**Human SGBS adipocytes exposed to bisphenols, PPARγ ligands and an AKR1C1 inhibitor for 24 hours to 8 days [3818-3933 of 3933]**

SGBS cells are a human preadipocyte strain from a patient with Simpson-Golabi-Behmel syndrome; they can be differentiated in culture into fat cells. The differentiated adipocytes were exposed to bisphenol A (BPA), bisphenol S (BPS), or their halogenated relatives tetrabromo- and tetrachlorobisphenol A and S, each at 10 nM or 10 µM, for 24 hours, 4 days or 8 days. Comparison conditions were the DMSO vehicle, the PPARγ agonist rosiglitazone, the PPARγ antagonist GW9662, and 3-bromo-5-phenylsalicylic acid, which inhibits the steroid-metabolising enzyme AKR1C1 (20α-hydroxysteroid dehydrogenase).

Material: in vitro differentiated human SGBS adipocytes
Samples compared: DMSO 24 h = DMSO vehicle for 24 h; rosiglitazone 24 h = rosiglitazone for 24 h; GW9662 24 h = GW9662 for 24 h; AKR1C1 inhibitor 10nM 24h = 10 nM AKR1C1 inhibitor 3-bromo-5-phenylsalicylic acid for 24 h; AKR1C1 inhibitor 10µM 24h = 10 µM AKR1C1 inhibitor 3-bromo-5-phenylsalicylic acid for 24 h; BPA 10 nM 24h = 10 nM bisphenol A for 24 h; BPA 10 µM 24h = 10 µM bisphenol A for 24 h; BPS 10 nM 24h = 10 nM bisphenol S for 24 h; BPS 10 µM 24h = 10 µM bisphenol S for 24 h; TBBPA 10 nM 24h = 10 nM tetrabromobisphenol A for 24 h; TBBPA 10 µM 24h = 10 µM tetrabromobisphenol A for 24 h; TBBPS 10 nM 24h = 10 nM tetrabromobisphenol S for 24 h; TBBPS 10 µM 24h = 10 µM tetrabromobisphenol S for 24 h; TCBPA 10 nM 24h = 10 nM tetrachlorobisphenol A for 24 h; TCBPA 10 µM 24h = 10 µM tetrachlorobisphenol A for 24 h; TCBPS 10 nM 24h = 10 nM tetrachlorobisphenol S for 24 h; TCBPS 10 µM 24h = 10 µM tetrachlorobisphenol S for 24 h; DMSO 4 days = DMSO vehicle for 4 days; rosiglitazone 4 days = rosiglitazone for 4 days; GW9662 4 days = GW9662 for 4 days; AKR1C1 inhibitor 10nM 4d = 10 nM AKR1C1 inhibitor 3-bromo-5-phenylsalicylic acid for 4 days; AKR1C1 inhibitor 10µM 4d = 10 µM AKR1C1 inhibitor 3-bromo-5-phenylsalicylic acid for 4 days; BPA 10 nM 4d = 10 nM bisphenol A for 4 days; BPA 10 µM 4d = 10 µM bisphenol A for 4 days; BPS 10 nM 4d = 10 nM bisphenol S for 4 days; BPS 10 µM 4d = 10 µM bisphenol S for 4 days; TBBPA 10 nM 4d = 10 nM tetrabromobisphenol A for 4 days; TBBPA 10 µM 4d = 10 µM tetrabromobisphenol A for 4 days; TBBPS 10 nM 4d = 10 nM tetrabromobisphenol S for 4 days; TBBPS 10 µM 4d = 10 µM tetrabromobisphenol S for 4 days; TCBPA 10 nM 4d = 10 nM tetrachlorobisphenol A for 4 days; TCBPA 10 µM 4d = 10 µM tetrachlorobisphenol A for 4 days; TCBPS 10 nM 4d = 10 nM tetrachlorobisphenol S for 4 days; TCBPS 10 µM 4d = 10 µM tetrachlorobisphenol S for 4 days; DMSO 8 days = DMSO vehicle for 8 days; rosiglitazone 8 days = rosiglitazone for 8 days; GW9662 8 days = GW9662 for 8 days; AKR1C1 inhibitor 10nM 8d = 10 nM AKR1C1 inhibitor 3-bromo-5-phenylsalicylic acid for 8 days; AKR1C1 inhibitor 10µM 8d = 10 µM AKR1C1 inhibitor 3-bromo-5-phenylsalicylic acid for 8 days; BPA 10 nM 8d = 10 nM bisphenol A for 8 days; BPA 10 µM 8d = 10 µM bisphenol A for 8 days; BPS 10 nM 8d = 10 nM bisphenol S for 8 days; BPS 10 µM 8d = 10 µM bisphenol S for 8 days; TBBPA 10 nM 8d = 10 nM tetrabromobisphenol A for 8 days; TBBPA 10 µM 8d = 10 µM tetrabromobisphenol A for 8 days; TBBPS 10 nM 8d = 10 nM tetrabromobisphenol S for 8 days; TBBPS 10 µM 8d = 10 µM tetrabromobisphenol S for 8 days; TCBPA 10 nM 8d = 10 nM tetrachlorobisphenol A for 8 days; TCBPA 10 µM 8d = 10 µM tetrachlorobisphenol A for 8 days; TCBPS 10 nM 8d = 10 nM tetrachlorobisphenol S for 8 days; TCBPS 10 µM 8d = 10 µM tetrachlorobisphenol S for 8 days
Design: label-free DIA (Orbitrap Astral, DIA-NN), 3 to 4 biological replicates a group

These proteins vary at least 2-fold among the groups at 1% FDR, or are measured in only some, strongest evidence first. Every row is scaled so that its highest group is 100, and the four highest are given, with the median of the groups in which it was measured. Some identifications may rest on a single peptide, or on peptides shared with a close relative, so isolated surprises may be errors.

symbol	accession	name	levels
TTC14	Q96N46	Tetratricopeptide repeat protein 14	GW9662 24 h (100), DMSO 8 days (98), AKR1C1 inhibitor 10nM 24h (93), AKR1C1 inhibitor 10µM 24h (81), median of 51 (52)
ATF2	P15336	Cyclic AMP-dependent transcription factor ATF-2	TBBPS 10 nM 24h (100), DMSO 24 h (95), TCBPS 10 nM 24h (94), AKR1C1 inhibitor 10nM 8d (88), median of 51 (72)
NAA20	P61599	N-alpha-acetyltransferase 20	TBBPS 10 µM 8d (100), BPA 10 µM 24h (98), TBBPA 10 nM 24h (87), DMSO 4 days (85), median of 51 (65)
R3HDM1	Q15032	R3H domain-containing protein 1	TCBPA 10 nM 24h (100), TCBPS 10 µM 4d (95), TBBPA 10 nM 24h (93), BPS 10 µM 24h (90), median of 51 (76)
UNK	Q9C0B0	RING finger protein unkempt homolog	BPA 10 µM 24h (100), DMSO 24 h (98), TBBPA 10 µM 24h (94), rosiglitazone 24 h (93), median of 51 (67)
IFIT3	O14879	Interferon-induced protein with tetratricopeptide repeats 3	TCBPA 10 µM 8d (100), TCBPA 10 µM 4d (94), TBBPA 10 nM 4d (90), GW9662 24 h (85), median of 51 (68)
TMEM9	Q9P0T7	Proton-transporting V-type ATPase complex assembly regulator TMEM9	GW9662 24 h (100), TBBPS 10 nM 24h (89), BPA 10 nM 24h (83), TBBPA 10 nM 24h (82), median of 51 (72)
SRI	P30626	Sorcin	BPA 10 nM 24h (100), TBBPS 10 µM 8d (89), BPS 10 nM 8d (83), BPA 10 µM 24h (80), median of 51 (63)
NFKBIB	Q15653	NF-kappa-B inhibitor beta	BPS 10 nM 24h (100), BPA 10 µM 24h (97), TCBPA 10 nM 24h (96), TCBPA 10 µM 24h (92), median of 51 (65)
SH3BGR	P55822	SH3 domain-binding glutamic acid-rich protein	TCBPA 10 µM 8d (100), TBBPA 10 µM 8d (89), TCBPA 10 µM 4d (41)
SIAH2	O43255	E3 ubiquitin-protein ligase SIAH2	AKR1C1 inhibitor 10nM 8d (100), TCBPA 10 µM 8d (94), TCBPA 10 µM 4d (91), TBBPA 10 nM 4d (86), median of 51 (63)
HSP90AB2P	Q58FF8	Putative heat shock protein HSP 90-beta 2	DMSO 8 days (100), rosiglitazone 24 h (91), rosiglitazone 8 days (89), AKR1C1 inhibitor 10µM 4d (85), median of 50 (60)
SOS2	Q07890	Son of sevenless homolog 2	TCBPS 10 µM 8d (100), TCBPA 10 µM 8d (100), AKR1C1 inhibitor 10µM 8d (99), AKR1C1 inhibitor 10nM 8d (99), median of 51 (73)
DPY19L4	Q7Z388	Probable C-mannosyltransferase DPY19L4	BPA 10 µM 8d (100), TCBPS 10 nM 4d (97), TCBPA 10 nM 4d (94), GW9662 4 days (93), median of 51 (76)
DNTTIP1	Q9H147	Deoxynucleotidyltransferase terminal-interacting protein 1	TCBPA 10 µM 24h (100), BPA 10 nM 4d (95), BPA 10 nM 24h (92), TBBPA 10 nM 8d (89), median of 51 (75)
ARV1	Q9H2C2	Protein ARV1	TBBPS 10 µM 24h (100), TCBPS 10 µM 24h (82), TCBPS 10 nM 24h (81), TBBPS 10 µM 4d (78), median of 51 (61)
UBIAD1	Q9Y5Z9	UbiA prenyltransferase domain-containing protein 1	rosiglitazone 4 days (100), TBBPS 10 nM 24h (99), TBBPS 10 µM 4d (99), TBBPA 10 µM 8d (92), median of 51 (74)
SLC35B4	Q969S0	Nucleotide sugar transporter SLC35B4	AKR1C1 inhibitor 10µM 8d (100), TBBPA 10 nM 8d (98), TCBPS 10 µM 8d (97), TCBPA 10 nM 8d (96), median of 51 (78)
TXNL4B	Q9NX01	Thioredoxin-like protein 4B	TBBPS 10 µM 8d (100), TCBPA 10 µM 24h (87), TCBPS 10 µM 4d (82), TBBPS 10 µM 4d (81), median of 51 (58)
KBTBD6	Q86V97	Kelch repeat and BTB domain-containing protein 6	TBBPS 10 µM 24h (100), TBBPS 10 µM 4d (96), TBBPS 10 µM 8d (95), BPA 10 µM 24h (90), median of 51 (82)
FKBPL	Q9UIM3	FK506-binding protein-like	TBBPS 10 µM 4d (100), TCBPS 10 µM 24h (89), TCBPS 10 nM 24h (89), TCBPS 10 µM 4d (83), median of 51 (65)
PUDP	Q08623	Pseudouridine-5'-phosphatase	TBBPA 10 µM 4d (100), TBBPS 10 µM 8d (89), DMSO 4 days (87), TCBPA 10 nM 4d (87), median of 51 (67)
SLC25A43	Q8WUT9	Solute carrier family 25 member 43	TCBPA 10 µM 4d (100), TCBPA 10 µM 8d (98), TBBPS 10 µM 8d (95), BPA 10 µM 4d (92), median of 51 (69)
FAM184A	Q8NB25	Protein FAM184A	TCBPA 10 µM 8d (100), TCBPA 10 µM 4d (96), TBBPA 10 µM 4d (75), DMSO 8 days (74), median of 44 (55)
TERF2	Q15554	Telomeric repeat-binding factor 2	TCBPS 10 nM 24h (100), AKR1C1 inhibitor 10nM 24h (86), BPS 10 µM 24h (82), GW9662 4 days (79), median of 51 (65)
FRS2	Q8WU20	Fibroblast growth factor receptor substrate 2	AKR1C1 inhibitor 10nM 8d (100), GW9662 4 days (88), TCBPA 10 nM 4d (85), BPS 10 µM 8d (85), median of 51 (64)
TOMM7	Q9P0U1	Mitochondrial import receptor subunit TOM7 homolog	TBBPS 10 µM 4d (100), TBBPS 10 µM 8d (97), BPS 10 µM 8d (86), TCBPA 10 µM 4d (86), median of 51 (63)
CLTA	P09496	Clathrin light chain A	TBBPA 10 µM 8d (100), TBBPS 10 µM 8d (79), BPA 10 nM 24h (74), rosiglitazone 24 h (72), median of 51 (58)
RBIS	Q8N0T1	Ribosomal biogenesis factor	TBBPA 10 µM 8d (100), AKR1C1 inhibitor 10nM 8d (95), TBBPS 10 µM 4d (94), TCBPA 10 µM 4d (91), median of 51 (65)
TPRA1	Q86W33	Transmembrane protein adipocyte-associated 1	DMSO 24 h (100), rosiglitazone 4 days (91), GW9662 4 days (90), BPS 10 nM 4d (90), median of 51 (75)
ATP2B2	Q01814	Plasma membrane calcium-transporting ATPase 2	AKR1C1 inhibitor 10µM 24h (100), BPS 10 nM 4d (93), TBBPA 10 µM 8d (92), TCBPS 10 µM 24h (90), median of 51 (62)
RYK	P34925	Tyrosine-protein kinase RYK	TBBPA 10 µM 24h (100), TCBPA 10 nM 8d (86), TCBPA 10 µM 8d (80), TCBPS 10 nM 4d (76), median of 19 (62)
COX5B	P10606	Cytochrome c oxidase subunit 5B, mitochondrial	BPA 10 nM 24h (100), TCBPA 10 nM 4d (88), BPS 10 nM 8d (87), TBBPS 10 µM 8d (83), median of 51 (65)
LGALS8	O00214	Galectin-8	TCBPS 10 µM 8d (100), TBBPA 10 µM 8d (82), TCBPS 10 µM 4d (78), TCBPA 10 µM 4d (78), median of 51 (65)
FBXO27	Q8NI29	F-box only protein 27	TBBPA 10 µM 8d (100), TCBPA 10 µM 4d (100), TCBPA 10 µM 8d (99), TBBPS 10 µM 8d (97), median of 51 (63)
ALKBH7	Q9BT30	Alpha-ketoglutarate-dependent dioxygenase alkB homolog 7, mitochondrial	DMSO 8 days (100), GW9662 8 days (97), TCBPA 10 µM 8d (88), rosiglitazone 8 days (86), median of 51 (70)
C1D	Q13901	Nuclear nucleic acid-binding protein C1D	TBBPA 10 nM 4d (100), TCBPA 10 nM 4d (85), TBBPS 10 nM 4d (84), TBBPA 10 nM 8d (84), median of 51 (64)
MTERF1	Q99551	Transcription termination factor 1, mitochondrial	TCBPS 10 µM 4d (100), TCBPS 10 µM 8d (90), AKR1C1 inhibitor 10nM 8d (89), TBBPA 10 nM 4d (87), median of 51 (69)
RNASEH2A	O75792	Ribonuclease H2 subunit A	TBBPA 10 µM 4d (100), TBBPS 10 nM 24h (98), TCBPA 10 nM 8d (84), TBBPA 10 nM 24h (77), median of 51 (64)
ABHD13	Q7L211	Protein ABHD13	rosiglitazone 24 h (100), TCBPS 10 µM 24h (97), AKR1C1 inhibitor 10µM 4d (95), TCBPA 10 nM 24h (94), median of 51 (65)
GEMIN2	O14893	Gem-associated protein 2	rosiglitazone 8 days (100), TCBPS 10 µM 24h (94), BPA 10 µM 24h (88), TBBPS 10 µM 4d (85), median of 51 (67)
RAD1	O60671	Cell cycle checkpoint protein RAD1	TCBPS 10 µM 24h (100), DMSO 8 days (95), rosiglitazone 8 days (91), rosiglitazone 24 h (90), median of 51 (65)
RPLP2	P05387	Large ribosomal subunit protein P2	TBBPA 10 µM 8d (100), BPA 10 nM 24h (97), TCBPA 10 nM 4d (95), DMSO 4 days (93), median of 51 (63)
TBC1D25	Q3MII6	TBC1 domain family member 25	BPS 10 nM 8d (100), TCBPS 10 µM 8d (99), BPS 10 µM 8d (91), AKR1C1 inhibitor 10µM 8d (88), median of 51 (69)
MARCHF7	Q9H992	E3 ubiquitin-protein ligase MARCHF7	TCBPS 10 µM 24h (100), rosiglitazone 8 days (97), TBBPS 10 µM 24h (90), TCBPA 10 nM 8d (86), median of 15 (73)
ZCCHC3	Q9NUD5	Zinc finger CCHC domain-containing protein 3	TCBPA 10 µM 24h (100), rosiglitazone 24 h (98), TCBPA 10 nM 24h (88), AKR1C1 inhibitor 10nM 24h (88), median of 50 (57)
DENND2D	Q9H6A0	DENN domain-containing protein 2D	TCBPA 10 µM 8d (100), GW9662 8 days (98), TBBPA 10 µM 24h (87), rosiglitazone 8 days (85), median of 39 (63)
DNAJC9	Q8WXX5	DnaJ homolog subfamily C member 9	TBBPA 10 µM 8d (100), TCBPA 10 µM 8d (96), BPA 10 µM 8d (78), TCBPA 10 nM 4d (76), median of 51 (65)
PLEKHA2	Q9HB19	Pleckstrin homology domain-containing family A member 2	TCBPS 10 µM 8d (100), TCBPS 10 nM 8d (100), BPS 10 nM 8d (99), TBBPS 10 µM 8d (99), median of 51 (81)
DDT	P30046	D-dopachrome decarboxylase	BPA 10 nM 24h (100), TCBPA 10 nM 4d (99), TCBPS 10 µM 8d (97), TBBPS 10 nM 24h (92), median of 51 (62)
SAT1	P21673	Diamine acetyltransferase 1	AKR1C1 inhibitor 10µM 8d (100), DMSO 4 days (84), rosiglitazone 8 days (82), AKR1C1 inhibitor 10nM 8d (80), median of 39 (60)
VPS37C	A5D8V6	Vacuolar protein sorting-associated protein 37C	BPS 10 µM 24h (100), TCBPS 10 µM 4d (96), DMSO 24 h (92), TBBPS 10 µM 4d (90), median of 50 (64)
AREL1	O15033	Apoptosis-resistant E3 ubiquitin protein ligase 1	TCBPS 10 µM 4d (100), BPA 10 µM 24h (98), AKR1C1 inhibitor 10µM 24h (95), TCBPS 10 nM 4d (91), median of 48 (71)
PGAP1	Q75T13	GPI inositol-deacylase	TBBPA 10 µM 24h (100), BPA 10 nM 24h (90), TCBPA 10 nM 24h (90), AKR1C1 inhibitor 10nM 4d (89), median of 51 (74)
GJC1	P36383	Gap junction gamma-1 protein	DMSO 24 h (100), rosiglitazone 8 days (84), GW9662 24 h (76), TCBPS 10 nM 24h (71), median of 6 (71)
PSD3	Q9NYI0	PH and SEC7 domain-containing protein 3	TCBPA 10 µM 4d (100), TCBPA 10 µM 8d (98), TCBPA 10 nM 24h (95), TBBPA 10 µM 4d (95), median of 51 (65)
RNF187	Q5TA31	E3 ubiquitin-protein ligase RNF187	TCBPA 10 µM 4d (100), TBBPA 10 µM 4d (94), rosiglitazone 24 h (93), BPS 10 nM 24h (91), median of 51 (68)
TMEM185B	Q9H7F4	Transmembrane protein 185B	BPA 10 µM 24h (100), TCBPS 10 nM 24h (99), TBBPA 10 µM 8d (91), TCBPA 10 µM 8d (88), median of 51 (63)
GAREM1	Q9H706	GRB2-associated and regulator of MAPK protein 1	rosiglitazone 8 days (100), BPA 10 µM 8d (94), GW9662 4 days (89), TCBPA 10 µM 8d (87), median of 51 (73)
TAF6	P49848	Transcription initiation factor TFIID subunit 6	AKR1C1 inhibitor 10nM 24h (100), TCBPS 10 µM 24h (96), AKR1C1 inhibitor 10µM 4d (94), TCBPA 10 nM 24h (91), median of 51 (63)
PROSER2	Q86WR7	Proline and serine-rich protein 2	GW9662 8 days (100), TBBPA 10 µM 8d (98), TBBPA 10 µM 4d (97), AKR1C1 inhibitor 10nM 8d (97), median of 49 (71)
RNASEH2B	Q5TBB1	Ribonuclease H2 subunit B	TCBPA 10 µM 24h (100), TCBPS 10 µM 24h (99), AKR1C1 inhibitor 10µM 24h (94), GW9662 24 h (94), median of 51 (68)
COQ4	Q9Y3A0	Ubiquinone biosynthesis protein COQ4 homolog, mitochondrial	BPA 10 µM 4d (100), rosiglitazone 24 h (94), TCBPA 10 µM 4d (92), TCBPA 10 nM 24h (90), median of 50 (63)
LRIG2	O94898	Leucine-rich repeats and immunoglobulin-like domains protein 2	TBBPS 10 µM 8d (100), BPA 10 µM 8d (100), TCBPS 10 nM 4d (94), BPS 10 nM 8d (94), median of 51 (75)
GLE1	Q53GS7	mRNA export factor GLE1	GW9662 24 h (100), TBBPA 10 µM 8d (92), AKR1C1 inhibitor 10nM 8d (89), BPA 10 µM 24h (87), median of 51 (68)
ABCA3	Q99758	Phospholipid-transporting ATPase ABCA3	TBBPS 10 µM 8d (100), TBBPS 10 µM 4d (100), BPA 10 µM 4d (98), BPA 10 µM 8d (95), median of 51 (71)
PPHLN1	Q8NEY8	Periphilin-1	TBBPS 10 nM 8d (100), BPS 10 nM 24h (96), TCBPA 10 nM 24h (95), TBBPS 10 µM 8d (95), median of 51 (74)
PLS1	Q14651	Plastin-1	DMSO 8 days (100), DMSO 24 h (83), rosiglitazone 8 days (83), BPA 10 µM 8d (82), median of 51 (60)
WBP4	O75554	WW domain-binding protein 4	TCBPA 10 nM 8d (100), TBBPA 10 nM 4d (96), TCBPA 10 µM 24h (92), rosiglitazone 8 days (92), median of 51 (74)
BCL7C	Q8WUZ0	B-cell CLL/lymphoma 7 protein family member C	TCBPS 10 nM 24h (100), DMSO 24 h (100), GW9662 24 h (99), rosiglitazone 24 h (98), median of 51 (68)
SLC9A9	Q8IVB4	Sodium/hydrogen exchanger 9	TBBPA 10 µM 8d (100), DMSO 4 days (98), BPA 10 µM 4d (97), DMSO 8 days (95), median of 50 (62)
COX5A	P20674	Cytochrome c oxidase subunit 5A, mitochondrial	TBBPS 10 µM 8d (100), BPS 10 nM 8d (100), BPA 10 nM 24h (98), TCBPA 10 nM 4d (94), median of 51 (66)
MPHOSPH8	Q99549	M-phase phosphoprotein 8	DMSO 24 h (100), BPA 10 µM 24h (99), BPS 10 nM 8d (95), TCBPS 10 nM 8d (90), median of 51 (74)
CDC14B	O60729	Dual specificity protein phosphatase CDC14B	TBBPA 10 µM 8d (100), TCBPA 10 µM 8d (82), BPA 10 µM 8d (47), TCBPA 10 µM 4d (41), median of 5 (47)
SMUG1	Q53HV7	Single-strand selective monofunctional uracil DNA glycosylase	BPA 10 µM 24h (100), BPA 10 nM 24h (93), TCBPA 10 nM 24h (91), TBBPS 10 µM 8d (91), median of 51 (70)
KHDC4	Q7Z7F0	KH homology domain-containing protein 4	AKR1C1 inhibitor 10nM 24h (100), TCBPA 10 nM 8d (98), BPS 10 µM 24h (95), TCBPS 10 nM 24h (91), median of 51 (72)
EPHB4	P54760	Ephrin type-B receptor 4	AKR1C1 inhibitor 10µM 24h (100), GW9662 4 days (98), AKR1C1 inhibitor 10nM 4d (94), TBBPS 10 nM 24h (93), median of 50 (68)
TAGLN3	Q9UI15	Transgelin-3	DMSO 24 h (100), rosiglitazone 24 h (93), AKR1C1 inhibitor 10nM 24h (92), BPA 10 nM 4d (90), median of 51 (56)
SYAP1	Q96A49	Synapse-associated protein 1	TBBPS 10 µM 8d (100), rosiglitazone 8 days (85), GW9662 4 days (81), BPS 10 µM 4d (79), median of 51 (60)
TRIM44	Q96DX7	Tripartite motif-containing protein 44	TBBPS 10 µM 8d (100), rosiglitazone 8 days (98), TBBPS 10 nM 24h (91), rosiglitazone 24 h (90), median of 51 (61)
TSR3	Q9UJK0	18S rRNA aminocarboxypropyltransferase	TCBPA 10 µM 8d (100), TBBPA 10 µM 4d (85), TCBPA 10 µM 4d (80), AKR1C1 inhibitor 10nM 8d (77), median of 51 (54)
LRRC28	Q86X40	Leucine-rich repeat-containing protein 28	GW9662 4 days (100), TBBPA 10 nM 24h (99), TCBPA 10 µM 4d (99), TBBPS 10 nM 8d (96), median of 51 (75)
ATG12	O94817	Ubiquitin-like protein ATG12	TBBPS 10 µM 4d (100), TCBPS 10 µM 4d (99), TBBPA 10 nM 24h (97), BPA 10 nM 4d (95), median of 51 (79)
IFT56	A0AVF1	Intraflagellar transport protein 56	DMSO 24 h (100), TCBPA 10 µM 4d (98), TBBPA 10 µM 8d (94), TCBPA 10 µM 8d (93), median of 51 (69)
METTL2B	Q6P1Q9	tRNA N(3)-cytidine methyltransferase METTL2B	rosiglitazone 24 h (100), TBBPS 10 nM 4d (75), TBBPS 10 µM 4d (73), TCBPS 10 nM 8d (71), median of 51 (63)
C1orf174	Q8IYL3	UPF0688 protein C1orf174	TCBPS 10 µM 24h (100), rosiglitazone 24 h (96), AKR1C1 inhibitor 10µM 4d (90), DMSO 24 h (88), median of 51 (66)
MARK4	Q96L34	MAP/microtubule affinity-regulating kinase 4	DMSO 8 days (100), AKR1C1 inhibitor 10nM 8d (97), AKR1C1 inhibitor 10µM 8d (92), TCBPA 10 nM 4d (91), median of 51 (66)
MGAT5	Q09328	Alpha-1,6-mannosylglycoprotein 6-beta-N-acetylglucosaminyltransferase A	TCBPA 10 µM 8d (100), TBBPA 10 µM 8d (97), TCBPA 10 nM 24h (94), BPA 10 nM 24h (92), median of 51 (57)
SMC2	O95347	Structural maintenance of chromosomes protein 2	BPA 10 nM 8d (100), TCBPA 10 nM 8d (99), BPS 10 nM 4d (96), BPA 10 nM 4d (94), median of 51 (80)
RP9	Q8TA86	Retinitis pigmentosa 9 protein	TBBPA 10 µM 4d (100), TCBPA 10 µM 8d (96), BPS 10 µM 24h (92), TCBPS 10 µM 4d (89), median of 51 (64)
DYNC2I1	Q8WVS4	Cytoplasmic dynein 2 intermediate chain 1	BPA 10 µM 4d (100), TCBPA 10 nM 8d (95), TCBPS 10 nM 8d (95), BPS 10 µM 4d (93), median of 51 (66)
CSNK1G2	P78368	Casein kinase I isoform gamma-2	TCBPA 10 µM 24h (100), rosiglitazone 8 days (98), BPS 10 µM 24h (95), BPA 10 µM 24h (95), median of 51 (76)
FAM83G	A6ND36	Protein FAM83G	TBBPA 10 µM 8d (100), TCBPA 10 µM 4d (97), AKR1C1 inhibitor 10µM 8d (95), TCBPA 10 µM 8d (88), median of 23 (73)
RNF7	Q9UBF6	RING-box protein 2	TBBPA 10 µM 4d (100), GW9662 4 days (92), TCBPS 10 µM 4d (85), BPS 10 µM 4d (84), median of 51 (66)
BTBD2	Q9BX70	BTB/POZ domain-containing protein 2	rosiglitazone 24 h (100), DMSO 24 h (97), GW9662 24 h (91), TCBPS 10 µM 24h (90), median of 51 (72)
RGS19	P49795	Regulator of G-protein signaling 19	TBBPA 10 µM 8d (100), AKR1C1 inhibitor 10µM 24h (99), AKR1C1 inhibitor 10nM 8d (95), GW9662 8 days (94), median of 51 (74)
POLB	P06746	DNA polymerase beta	TBBPA 10 µM 24h (100), TCBPS 10 nM 24h (99), TCBPA 10 µM 4d (95), AKR1C1 inhibitor 10nM 24h (93), median of 51 (72)
TXNDC12	O95881	Thioredoxin domain-containing protein 12	BPA 10 µM 24h (100), DMSO 4 days (99), TCBPA 10 nM 4d (99), BPA 10 nM 4d (97), median of 51 (72)
CSNK1E	P49674	Casein kinase I isoform epsilon	TBBPA 10 µM 4d (100), TBBPA 10 µM 24h (85), AKR1C1 inhibitor 10nM 8d (85), TCBPA 10 nM 4d (82), median of 51 (64)
SIN3B	O75182	Paired amphipathic helix protein Sin3b	TCBPA 10 µM 8d (100), TCBPA 10 µM 4d (86), TCBPA 10 nM 4d (82), BPS 10 nM 8d (81), median of 51 (64)
CDIN1	Q9Y2V0	CDAN1-interacting nuclease 1	TBBPS 10 nM 8d (100), TBBPS 10 µM 8d (95), TBBPS 10 µM 4d (92), TCBPA 10 nM 4d (91), median of 51 (72)
SRFBP1	Q8NEF9	Serum response factor-binding protein 1	AKR1C1 inhibitor 10µM 24h (100), TBBPA 10 µM 8d (85), GW9662 24 h (79), TCBPS 10 µM 24h (79), median of 51 (69)
ZNF148	Q9UQR1	Zinc finger protein 148	TBBPA 10 nM 4d (100), TCBPS 10 nM 8d (92), DMSO 8 days (91), GW9662 8 days (90), median of 51 (74)
TTC8	Q8TAM2	Tetratricopeptide repeat protein 8	BPS 10 nM 8d (100), BPA 10 µM 8d (98), DMSO 4 days (97), TCBPA 10 nM 4d (96), median of 51 (79)
ARL10	Q8N8L6	ADP-ribosylation factor-like protein 10	rosiglitazone 8 days (100), rosiglitazone 24 h (87), TBBPS 10 µM 8d (81), rosiglitazone 4 days (79), median of 51 (64)
MYO19	Q96H55	Unconventional myosin-XIX	DMSO 24 h (100), AKR1C1 inhibitor 10nM 24h (91), GW9662 24 h (91), TBBPS 10 nM 24h (87), median of 51 (62)
USP53	Q70EK8	Ubiquitin carboxyl-terminal hydrolase 53	BPS 10 µM 24h (100), DMSO 24 h (87), rosiglitazone 4 days (82), TCBPA 10 µM 8d (82), median of 51 (70)
ZBTB21	Q9ULJ3	Zinc finger and BTB domain-containing protein 21	rosiglitazone 8 days (100), TBBPS 10 µM 8d (90), rosiglitazone 4 days (86), AKR1C1 inhibitor 10nM 8d (83), median of 51 (64)
TANK	Q92844	TRAF family member-associated NF-kappa-B activator	TCBPS 10 µM 24h (100), DMSO 24 h (88), BPA 10 µM 24h (88), rosiglitazone 24 h (81), median of 51 (64)
PHETA1	Q8N4B1	Sesquipedalian-1	TCBPA 10 µM 24h (100), rosiglitazone 24 h (98), rosiglitazone 4 days (97), BPA 10 nM 24h (96), median of 51 (79)
RANBP17	Q9H2T7	Ran-binding protein 17	TCBPA 10 µM 4d (100), TCBPA 10 µM 8d (95), TCBPA 10 nM 4d (88), TBBPA 10 nM 4d (84), median of 51 (66)
ADAP1	O75689	Arf-GAP with dual PH domain-containing protein 1	GW9662 8 days (100), TCBPA 10 nM 8d (94), TCBPS 10 nM 8d (87), AKR1C1 inhibitor 10nM 8d (85), median of 51 (73)
ACVR2A	P27037	Activin receptor type-2A	TBBPS 10 nM 4d (100), BPA 10 µM 8d (92), TCBPA 10 µM 4d (92), AKR1C1 inhibitor 10nM 24h (89), median of 50 (70)
SETD1A	O15047	Histone-lysine N-methyltransferase SETD1A	TBBPA 10 nM 8d (100), TBBPS 10 nM 8d (98), AKR1C1 inhibitor 10nM 8d (94), TCBPA 10 nM 24h (94), median of 51 (76)
KLHL21	Q9UJP4	Kelch-like protein 21	TBBPA 10 nM 24h (100), TBBPS 10 µM 24h (98), BPS 10 nM 24h (93), BPA 10 µM 24h (92), median of 51 (73)
SETX	Q7Z333	Probable helicase senataxin	TCBPA 10 µM 8d (100), AKR1C1 inhibitor 10nM 8d (94), TCBPS 10 nM 8d (92), BPS 10 nM 8d (91), median of 51 (75)